**Fatty acids in tumor-adjacent colon of Pirc rats fed naproxen, EPA free acid or TP-252**

Male F344 Pirc rats carry an Apc mutation and develop intestinal tumors, modelling familial adenomatous polyposis. For 20 weeks they ate a control AIN-93G diet or diets with naproxen (a COX-inhibiting NSAID), EPA as free fatty acid, or TP-252, a chemically stable form of the omega-3 fatty acid EPA, at a low or a high dose. Each EPA source was given alone or with naproxen. Full-thickness colon segments next to tumors were then profiled for fatty acids by targeted LC-MS/MS.

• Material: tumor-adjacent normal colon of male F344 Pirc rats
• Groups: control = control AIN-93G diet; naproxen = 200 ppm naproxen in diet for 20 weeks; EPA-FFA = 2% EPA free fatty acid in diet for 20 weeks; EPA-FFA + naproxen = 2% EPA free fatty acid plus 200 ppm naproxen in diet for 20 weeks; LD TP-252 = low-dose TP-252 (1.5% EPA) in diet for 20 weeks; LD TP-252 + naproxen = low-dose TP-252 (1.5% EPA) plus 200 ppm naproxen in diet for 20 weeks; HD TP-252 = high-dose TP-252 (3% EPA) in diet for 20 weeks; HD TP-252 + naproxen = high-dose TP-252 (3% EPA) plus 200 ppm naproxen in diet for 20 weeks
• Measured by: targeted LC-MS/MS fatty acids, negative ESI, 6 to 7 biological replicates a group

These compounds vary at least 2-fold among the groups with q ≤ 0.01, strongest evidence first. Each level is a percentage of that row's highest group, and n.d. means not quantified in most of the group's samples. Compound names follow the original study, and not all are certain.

molecule	control	naproxen	EPA-FFA	EPA-FFA + naproxen	LD TP-252	LD TP-252 + naproxen	HD TP-252	HD TP-252 + naproxen
EPA	8	7	44	29	32	38	68	100
FA 22:4	100	84	19	22	25	47	7	25
Docosapentaenoic acid	12	11	47	48	42	67	74	100
FA 22:3	100	74	36	40	54	69	30	51
Palmitoleic acid	27	15	100	48	60	59	55	82
Arachidonic acid	100	76	61	55	64	90	34	79
Lignoceric acid	54	28	46	51	52	66	49	100
FA 22:2	100	60	40	51	70	72	49	68

EPA and n-3 docosapentaenoic acid are lowest in the control and naproxen groups and reach their highest levels with high-dose TP-252 plus naproxen. The n-6 fatty acids FA 22:4 (adrenic acid) and arachidonic acid are highest on the control diet and lower wherever EPA was fed. The material is full-thickness colon wall, not mucosa alone.